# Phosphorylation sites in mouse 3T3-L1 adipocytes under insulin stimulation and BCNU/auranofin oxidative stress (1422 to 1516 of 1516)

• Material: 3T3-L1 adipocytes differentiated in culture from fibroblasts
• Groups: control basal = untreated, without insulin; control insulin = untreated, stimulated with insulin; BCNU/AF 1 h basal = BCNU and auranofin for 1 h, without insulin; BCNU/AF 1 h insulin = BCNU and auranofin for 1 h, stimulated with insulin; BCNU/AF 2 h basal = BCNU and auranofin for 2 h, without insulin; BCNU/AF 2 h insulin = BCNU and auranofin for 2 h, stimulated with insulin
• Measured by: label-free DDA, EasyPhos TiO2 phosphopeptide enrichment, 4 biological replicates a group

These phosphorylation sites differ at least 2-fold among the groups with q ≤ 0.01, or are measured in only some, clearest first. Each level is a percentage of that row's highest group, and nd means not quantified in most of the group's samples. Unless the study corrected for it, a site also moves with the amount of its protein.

• Prkab2 S107 [Q6PAM0] — control basal = 49, control insulin = 75, BCNU/AF 1 h basal = 79, BCNU/AF 1 h insulin = 100, BCNU/AF 2 h basal = 65, BCNU/AF 2 h insulin = 62
• Mcmbp S167 [Q8R3C0] — control basal = nd, control insulin = 85, BCNU/AF 1 h basal = 45, BCNU/AF 1 h insulin = 63, BCNU/AF 2 h basal = 41, BCNU/AF 2 h insulin = 100
• Kmt2d S2597 [Q6PDK2] — control basal = 50, control insulin = 77, BCNU/AF 1 h basal = 43, BCNU/AF 1 h insulin = 83, BCNU/AF 2 h basal = 57, BCNU/AF 2 h insulin = 100
• Smarcad1 S79 [Q04692] — control basal = nd, control insulin = 76, BCNU/AF 1 h basal = 40, BCNU/AF 1 h insulin = 55, BCNU/AF 2 h basal = 46, BCNU/AF 2 h insulin = 100
• Synm S780 [Q70IV5] — control basal = 61, control insulin = 84, BCNU/AF 1 h basal = 57, BCNU/AF 1 h insulin = 79, BCNU/AF 2 h basal = 46, BCNU/AF 2 h insulin = 100
• Wac S266 [Q924H7] — control basal = nd, control insulin = 41, BCNU/AF 1 h basal = nd, BCNU/AF 1 h insulin = 51, BCNU/AF 2 h basal = nd, BCNU/AF 2 h insulin = 100
• Arhgap12 S163 [Q8C0D4] — control basal = 67, control insulin = 91, BCNU/AF 1 h basal = 44, BCNU/AF 1 h insulin = 100, BCNU/AF 2 h basal = 45, BCNU/AF 2 h insulin = 97
• Ostf1 S214 [Q62422] — control basal = 90, control insulin = 60, BCNU/AF 1 h basal = 92, BCNU/AF 1 h insulin = 54, BCNU/AF 2 h basal = 100, BCNU/AF 2 h insulin = 40
• Foxk2 S419 [Q3UCQ1] — control basal = 80, control insulin = 47, BCNU/AF 1 h basal = 94, BCNU/AF 1 h insulin = 47, BCNU/AF 2 h basal = 100, BCNU/AF 2 h insulin = 60
• Eif2ak3 S711 [Q9Z2B5] — control basal = 44, control insulin = 50, BCNU/AF 1 h basal = 49, BCNU/AF 1 h insulin = 59, BCNU/AF 2 h basal = 60, BCNU/AF 2 h insulin = 100
• Arhgap24 S380 [Q8C4V1] — control basal = 42, control insulin = 66, BCNU/AF 1 h basal = 47, BCNU/AF 1 h insulin = 61, BCNU/AF 2 h basal = 50, BCNU/AF 2 h insulin = 100
• Tcf20 S447 and/or S455 [Q9EPQ8] — control basal = nd, control insulin = 47, BCNU/AF 1 h basal = nd, BCNU/AF 1 h insulin = 55, BCNU/AF 2 h basal = nd, BCNU/AF 2 h insulin = 100
• Baz2a S1383 [Q91YE5] — control basal = 48, control insulin = 79, BCNU/AF 1 h basal = 75, BCNU/AF 1 h insulin = 89, BCNU/AF 2 h basal = 68, BCNU/AF 2 h insulin = 100
• Serbp1 S234 [Q9CY58] — control basal = 49, control insulin = 81, BCNU/AF 1 h basal = 53, BCNU/AF 1 h insulin = 80, BCNU/AF 2 h basal = 54, BCNU/AF 2 h insulin = 100
• Afdn S216 [Q9QZQ1] — control basal = 60, control insulin = 97, BCNU/AF 1 h basal = 46, BCNU/AF 1 h insulin = 100, BCNU/AF 2 h basal = 58, BCNU/AF 2 h insulin = 97
• Szt2 S1650 [A2A9C3] — control basal = 50, control insulin = 67, BCNU/AF 1 h basal = 52, BCNU/AF 1 h insulin = 70, BCNU/AF 2 h basal = 63, BCNU/AF 2 h insulin = 100
• Tbc1d10b S673 [Q8BHL3] — control basal = 78, control insulin = 42, BCNU/AF 1 h basal = 92, BCNU/AF 1 h insulin = 46, BCNU/AF 2 h basal = 100, BCNU/AF 2 h insulin = 66
• Tsc1 S1094 [Q9EP53] — control basal = 52, control insulin = nd, BCNU/AF 1 h basal = 52, BCNU/AF 1 h insulin = 100, BCNU/AF 2 h basal = 44, BCNU/AF 2 h insulin = 82
• Dnm1 S778 [P39053] — control basal = 100, control insulin = 67, BCNU/AF 1 h basal = 81, BCNU/AF 1 h insulin = 56, BCNU/AF 2 h basal = 66, BCNU/AF 2 h insulin = 50
• Tbc1d4 T649 [Q8BYJ6] — control basal = 44, control insulin = 100, BCNU/AF 1 h basal = nd, BCNU/AF 1 h insulin = 94, BCNU/AF 2 h basal = nd, BCNU/AF 2 h insulin = 93
• Larp4 T581 [Q8BWW4] — control basal = 43, control insulin = nd, BCNU/AF 1 h basal = 49, BCNU/AF 1 h insulin = 73, BCNU/AF 2 h basal = nd, BCNU/AF 2 h insulin = 100
• Map3k11 S525 [Q80XI6] — control basal = 49, control insulin = 100, BCNU/AF 1 h basal = 47, BCNU/AF 1 h insulin = 88, BCNU/AF 2 h basal = nd, BCNU/AF 2 h insulin = 51
• Ogfr S581 [Q99PG2] — control basal = 46, control insulin = nd, BCNU/AF 1 h basal = 67, BCNU/AF 1 h insulin = 56, BCNU/AF 2 h basal = 100, BCNU/AF 2 h insulin = 75
• Sipa1l1 S255 [Q8C0T5] — control basal = 100, control insulin = 96, BCNU/AF 1 h basal = 77, BCNU/AF 1 h insulin = 82, BCNU/AF 2 h basal = 54, BCNU/AF 2 h insulin = 43
• Map7d1 S454 [A2AJI0] — control basal = nd, control insulin = 42, BCNU/AF 1 h basal = nd, BCNU/AF 1 h insulin = 52, BCNU/AF 2 h basal = nd, BCNU/AF 2 h insulin = 100
• Tns1 S604 [E9Q0S6] — control basal = nd, control insulin = nd, BCNU/AF 1 h basal = nd, BCNU/AF 1 h insulin = 44, BCNU/AF 2 h basal = nd, BCNU/AF 2 h insulin = 100
• Rbfox2 T65 [Q8BP71] — control basal = nd, control insulin = 49, BCNU/AF 1 h basal = nd, BCNU/AF 1 h insulin = 53, BCNU/AF 2 h basal = nd, BCNU/AF 2 h insulin = 100
• Frmd8 S21 [Q3UFK8] — control basal = 66, control insulin = 100, BCNU/AF 1 h basal = 59, BCNU/AF 1 h insulin = 95, BCNU/AF 2 h basal = 41, BCNU/AF 2 h insulin = nd
• Siglec1 T1682 [Q62230] — control basal = 43, control insulin = nd, BCNU/AF 1 h basal = 51, BCNU/AF 1 h insulin = nd, BCNU/AF 2 h basal = 100, BCNU/AF 2 h insulin = nd
• Plin1 S222 [Q8CGN5] — control basal = 63, control insulin = 42, BCNU/AF 1 h basal = 74, BCNU/AF 1 h insulin = 48, BCNU/AF 2 h basal = 100, BCNU/AF 2 h insulin = 53
• Hspa4 S816 [Q61316] — control basal = 60, control insulin = 47, BCNU/AF 1 h basal = 60, BCNU/AF 1 h insulin = 49, BCNU/AF 2 h basal = 100, BCNU/AF 2 h insulin = 84
• Tnip1 S279 [Q9WUU8] — control basal = 46, control insulin = 86, BCNU/AF 1 h basal = 48, BCNU/AF 1 h insulin = 100, BCNU/AF 2 h basal = 54, BCNU/AF 2 h insulin = 95
• Setd2 S753 [E9Q5F9] — control basal = nd, control insulin = 74, BCNU/AF 1 h basal = 45, BCNU/AF 1 h insulin = 83, BCNU/AF 2 h basal = 49, BCNU/AF 2 h insulin = 100
• Wdr7 T926 [Q920I9] — control basal = 100, control insulin = 76, BCNU/AF 1 h basal = 69, BCNU/AF 1 h insulin = 72, BCNU/AF 2 h basal = 58, BCNU/AF 2 h insulin = 45
• Raf1 T641 [Q99N57] — control basal = nd, control insulin = nd, BCNU/AF 1 h basal = nd, BCNU/AF 1 h insulin = 48, BCNU/AF 2 h basal = nd, BCNU/AF 2 h insulin = 100
• Arfgap2 S145 [Q99K28] — control basal = 52, control insulin = 76, BCNU/AF 1 h basal = 45, BCNU/AF 1 h insulin = 78, BCNU/AF 2 h basal = 61, BCNU/AF 2 h insulin = 100
• Spag9 S705 [Q58A65] — control basal = 46, control insulin = 55, BCNU/AF 1 h basal = 64, BCNU/AF 1 h insulin = 71, BCNU/AF 2 h basal = 74, BCNU/AF 2 h insulin = 100
• Lrch4 S25 [Q921G6] — control basal = 76, control insulin = 100, BCNU/AF 1 h basal = 61, BCNU/AF 1 h insulin = 91, BCNU/AF 2 h basal = 47, BCNU/AF 2 h insulin = 76
• Dennd1a S520 [Q8K382] — control basal = 46, control insulin = 73, BCNU/AF 1 h basal = 53, BCNU/AF 1 h insulin = 68, BCNU/AF 2 h basal = 53, BCNU/AF 2 h insulin = 100
• Trim56 S450 [Q80VI1] — control basal = 100, control insulin = 47, BCNU/AF 1 h basal = 79, BCNU/AF 1 h insulin = 47, BCNU/AF 2 h basal = 100, BCNU/AF 2 h insulin = 69
• Arfip1 S79 [G5E8V9] — control basal = nd, control insulin = 48, BCNU/AF 1 h basal = nd, BCNU/AF 1 h insulin = 58, BCNU/AF 2 h basal = nd, BCNU/AF 2 h insulin = 100
• Pum2 S102 [Q80U58] — control basal = 66, control insulin = 82, BCNU/AF 1 h basal = 52, BCNU/AF 1 h insulin = 100, BCNU/AF 2 h basal = 43, BCNU/AF 2 h insulin = 70
• Fam114a1 T197 [Q9D281] — control basal = 53, control insulin = 87, BCNU/AF 1 h basal = 49, BCNU/AF 1 h insulin = 90, BCNU/AF 2 h basal = 44, BCNU/AF 2 h insulin = 100
• Dlc1 S510 [Q9R0Z9] — control basal = 44, control insulin = 73, BCNU/AF 1 h basal = 49, BCNU/AF 1 h insulin = 84, BCNU/AF 2 h basal = nd, BCNU/AF 2 h insulin = 100
• U2surp S67 [Q6NV83] — control basal = 100, control insulin = 61, BCNU/AF 1 h basal = 63, BCNU/AF 1 h insulin = 61, BCNU/AF 2 h basal = 63, BCNU/AF 2 h insulin = 47
• Ddb1 S1064 and/or S1071 [Q3U1J4] — control basal = 43, control insulin = 96, BCNU/AF 1 h basal = 75, BCNU/AF 1 h insulin = 100, BCNU/AF 2 h basal = 71, BCNU/AF 2 h insulin = 93
• Sptbn1 S2315 [Q62261] — control basal = 64, control insulin = 42, BCNU/AF 1 h basal = 100, BCNU/AF 1 h insulin = 44, BCNU/AF 2 h basal = 84, BCNU/AF 2 h insulin = 52
• Acin1 S710 [Q9JIX8] — control basal = 52, control insulin = 79, BCNU/AF 1 h basal = 49, BCNU/AF 1 h insulin = 84, BCNU/AF 2 h basal = 61, BCNU/AF 2 h insulin = 100
• Mphosph8 S379 [Q3TYA6] — control basal = nd, control insulin = 48, BCNU/AF 1 h basal = nd, BCNU/AF 1 h insulin = 71, BCNU/AF 2 h basal = nd, BCNU/AF 2 h insulin = 100
• Pex1 S1210 [Q5BL07] — control basal = nd, control insulin = 81, BCNU/AF 1 h basal = 47, BCNU/AF 1 h insulin = 84, BCNU/AF 2 h basal = 55, BCNU/AF 2 h insulin = 100
• Tor1aip1 S328 [Q921T2] — control basal = 47, control insulin = 86, BCNU/AF 1 h basal = nd, BCNU/AF 1 h insulin = 100, BCNU/AF 2 h basal = 76, BCNU/AF 2 h insulin = nd
• Lnpk S177 [Q7TQ95] — control basal = 66, control insulin = 92, BCNU/AF 1 h basal = 62, BCNU/AF 1 h insulin = 100, BCNU/AF 2 h basal = 47, BCNU/AF 2 h insulin = 89
• Synrg S974 [Q5SV85] — control basal = 68, control insulin = 64, BCNU/AF 1 h basal = 100, BCNU/AF 1 h insulin = 83, BCNU/AF 2 h basal = 49, BCNU/AF 2 h insulin = 49
• Myo9b S1043 [Q9QY06] — control basal = 53, control insulin = 45, BCNU/AF 1 h basal = 64, BCNU/AF 1 h insulin = 43, BCNU/AF 2 h basal = 100, BCNU/AF 2 h insulin = 64
• Arhgap29 S1040 [Q8CGF1] — control basal = nd, control insulin = 100, BCNU/AF 1 h basal = nd, BCNU/AF 1 h insulin = 83, BCNU/AF 2 h basal = nd, BCNU/AF 2 h insulin = 48
• Senp3 T170 [Q9EP97] — control basal = 100, control insulin = 47, BCNU/AF 1 h basal = 88, BCNU/AF 1 h insulin = 53, BCNU/AF 2 h basal = 72, BCNU/AF 2 h insulin = 54
• Scarf2 S638 [P59222] — control basal = 100, control insulin = 46, BCNU/AF 1 h basal = 54, BCNU/AF 1 h insulin = 49, BCNU/AF 2 h basal = 52, BCNU/AF 2 h insulin = 55
• Mark3 S378 [Q03141] — control basal = 88, control insulin = 48, BCNU/AF 1 h basal = 100, BCNU/AF 1 h insulin = 54, BCNU/AF 2 h basal = nd, BCNU/AF 2 h insulin = 69
• Pfkfb2 S469 [P70265] — control basal = nd, control insulin = 93, BCNU/AF 1 h basal = 46, BCNU/AF 1 h insulin = 93, BCNU/AF 2 h basal = nd, BCNU/AF 2 h insulin = 100
• Pla2g4a S505 [P47713] — control basal = nd, control insulin = 65, BCNU/AF 1 h basal = nd, BCNU/AF 1 h insulin = 100, BCNU/AF 2 h basal = 45, BCNU/AF 2 h insulin = 92
• Pald1 S347 [P70261] — control basal = nd, control insulin = 45, BCNU/AF 1 h basal = nd, BCNU/AF 1 h insulin = 62, BCNU/AF 2 h basal = nd, BCNU/AF 2 h insulin = 100
• Itpkb S48 [B2RXC2] — control basal = nd, control insulin = nd, BCNU/AF 1 h basal = nd, BCNU/AF 1 h insulin = 48, BCNU/AF 2 h basal = nd, BCNU/AF 2 h insulin = 100
• Mrtfa S606 [Q8K4J6] — control basal = 46, control insulin = 88, BCNU/AF 1 h basal = 49, BCNU/AF 1 h insulin = 100, BCNU/AF 2 h basal = nd, BCNU/AF 2 h insulin = 91
• Brap S116 [Q99MP8] — control basal = 56, control insulin = 70, BCNU/AF 1 h basal = 46, BCNU/AF 1 h insulin = 70, BCNU/AF 2 h basal = 63, BCNU/AF 2 h insulin = 100
• Micall2 S143 [Q3TN34] — control basal = 100, control insulin = 51, BCNU/AF 1 h basal = 60, BCNU/AF 1 h insulin = 51, BCNU/AF 2 h basal = 56, BCNU/AF 2 h insulin = 47
• Arhgef2 S959 [Q60875] — control basal = nd, control insulin = 100, BCNU/AF 1 h basal = 47, BCNU/AF 1 h insulin = 85, BCNU/AF 2 h basal = 47, BCNU/AF 2 h insulin = 97
• Ttf2 S119 [Q5NC05] — control basal = 79, control insulin = 98, BCNU/AF 1 h basal = 82, BCNU/AF 1 h insulin = 100, BCNU/AF 2 h basal = 58, BCNU/AF 2 h insulin = 50
• Abi1 S231 [Q8CBW3] — control basal = 50, control insulin = 100, BCNU/AF 1 h basal = 59, BCNU/AF 1 h insulin = 89, BCNU/AF 2 h basal = 48, BCNU/AF 2 h insulin = 76
• Srgap2 S990 [Q91Z67] — control basal = nd, control insulin = 55, BCNU/AF 1 h basal = nd, BCNU/AF 1 h insulin = 60, BCNU/AF 2 h basal = 45, BCNU/AF 2 h insulin = 100
• 5031439G07Rik S332 [B1APX2] — control basal = 48, control insulin = 57, BCNU/AF 1 h basal = nd, BCNU/AF 1 h insulin = nd, BCNU/AF 2 h basal = 83, BCNU/AF 2 h insulin = 100
• Prrc2b S226 [Q7TPM1] — control basal = 48, control insulin = 87, BCNU/AF 1 h basal = nd, BCNU/AF 1 h insulin = 100, BCNU/AF 2 h basal = 63, BCNU/AF 2 h insulin = 98
• Plec S4393 [Q9QXS1] — control basal = 73, control insulin = 100, BCNU/AF 1 h basal = 47, BCNU/AF 1 h insulin = 90, BCNU/AF 2 h basal = 53, BCNU/AF 2 h insulin = 86
• Tead3 S148 [P70210] — control basal = 49, control insulin = 75, BCNU/AF 1 h basal = 53, BCNU/AF 1 h insulin = 70, BCNU/AF 2 h basal = 60, BCNU/AF 2 h insulin = 100
• Cx3cl1 S262 [O35188] — control basal = 100, control insulin = 58, BCNU/AF 1 h basal = 63, BCNU/AF 1 h insulin = 53, BCNU/AF 2 h basal = 59, BCNU/AF 2 h insulin = 50
• Ogfr S403 [Q99PG2] — control basal = 49, control insulin = 70, BCNU/AF 1 h basal = 52, BCNU/AF 1 h insulin = 66, BCNU/AF 2 h basal = 73, BCNU/AF 2 h insulin = 100
• Dync1i2 S86 [O88487] — control basal = nd, control insulin = 88, BCNU/AF 1 h basal = nd, BCNU/AF 1 h insulin = 65, BCNU/AF 2 h basal = 48, BCNU/AF 2 h insulin = 100
• Rad50 S635 [P70388] — control basal = 56, control insulin = 49, BCNU/AF 1 h basal = 66, BCNU/AF 1 h insulin = 51, BCNU/AF 2 h basal = 100, BCNU/AF 2 h insulin = 69
• Agfg1 Y327 [Q8K2K6] — control basal = 80, control insulin = 63, BCNU/AF 1 h basal = 69, BCNU/AF 1 h insulin = 49, BCNU/AF 2 h basal = 100, BCNU/AF 2 h insulin = 66
• Hmga2 S100 [P52927] — control basal = 100, control insulin = 49, BCNU/AF 1 h basal = 63, BCNU/AF 1 h insulin = 56, BCNU/AF 2 h basal = 83, BCNU/AF 2 h insulin = 60
• Pikfyve S299 [Q9Z1T6] — control basal = 57, control insulin = 100, BCNU/AF 1 h basal = 48, BCNU/AF 1 h insulin = 81, BCNU/AF 2 h basal = nd, BCNU/AF 2 h insulin = 75
• Rab6a S2 [P35279] — control basal = 78, control insulin = 100, BCNU/AF 1 h basal = 92, BCNU/AF 1 h insulin = 81, BCNU/AF 2 h basal = 77, BCNU/AF 2 h insulin = 48
• Arhgef2 S955 [Q60875] — control basal = nd, control insulin = 88, BCNU/AF 1 h basal = 48, BCNU/AF 1 h insulin = 87, BCNU/AF 2 h basal = 48, BCNU/AF 2 h insulin = 100
• Dock5 S1788 and/or T1793 [B2RY04] — control basal = nd, control insulin = nd, BCNU/AF 1 h basal = nd, BCNU/AF 1 h insulin = 47, BCNU/AF 2 h basal = nd, BCNU/AF 2 h insulin = 100
• Arhgef40 S970 [Q3UPH7] — control basal = nd, control insulin = 49, BCNU/AF 1 h basal = nd, BCNU/AF 1 h insulin = 76, BCNU/AF 2 h basal = nd, BCNU/AF 2 h insulin = 100
• Kank2 T178 [Q8BX02] — control basal = 100, control insulin = 49, BCNU/AF 1 h basal = 83, BCNU/AF 1 h insulin = 61, BCNU/AF 2 h basal = nd, BCNU/AF 2 h insulin = nd
• Arhgef11 S251 [E9Q0A3] — control basal = 93, control insulin = 100, BCNU/AF 1 h basal = 74, BCNU/AF 1 h insulin = 75, BCNU/AF 2 h basal = 62, BCNU/AF 2 h insulin = 49
• Mark2 S409 [Q05512] — control basal = 66, control insulin = nd, BCNU/AF 1 h basal = 80, BCNU/AF 1 h insulin = 48, BCNU/AF 2 h basal = 86, BCNU/AF 2 h insulin = 100
• Arhgap5 S765 [P97393] — control basal = nd, control insulin = 48, BCNU/AF 1 h basal = nd, BCNU/AF 1 h insulin = 64, BCNU/AF 2 h basal = nd, BCNU/AF 2 h insulin = 100
• Kmt2d T4388 [Q6PDK2] — control basal = 49, control insulin = 100, BCNU/AF 1 h basal = 66, BCNU/AF 1 h insulin = 96, BCNU/AF 2 h basal = 72, BCNU/AF 2 h insulin = 98
• Pde3b S512 [Q61409] — control basal = nd, control insulin = 49, BCNU/AF 1 h basal = nd, BCNU/AF 1 h insulin = 53, BCNU/AF 2 h basal = nd, BCNU/AF 2 h insulin = 100
• Arhgap5 S590 [P97393] — control basal = nd, control insulin = 50, BCNU/AF 1 h basal = nd, BCNU/AF 1 h insulin = 51, BCNU/AF 2 h basal = nd, BCNU/AF 2 h insulin = 100
• Tmem176b S253 [Q9R1Q6] — control basal = nd, control insulin = 58, BCNU/AF 1 h basal = 50, BCNU/AF 1 h insulin = nd, BCNU/AF 2 h basal = 69, BCNU/AF 2 h insulin = 100
• Sipa1l1 S1181 [Q8C0T5] — control basal = 100, control insulin = 96, BCNU/AF 1 h basal = 99, BCNU/AF 1 h insulin = 88, BCNU/AF 2 h basal = 61, BCNU/AF 2 h insulin = 49
• Kdm2a S422 [P59997] — control basal = 100, control insulin = 61, BCNU/AF 1 h basal = 97, BCNU/AF 1 h insulin = 93, BCNU/AF 2 h basal = nd, BCNU/AF 2 h insulin = 50
• Phldb1 S382 [Q6PDH0] — control basal = 68, control insulin = 100, BCNU/AF 1 h basal = 64, BCNU/AF 1 h insulin = 94, BCNU/AF 2 h basal = 50, BCNU/AF 2 h insulin = 90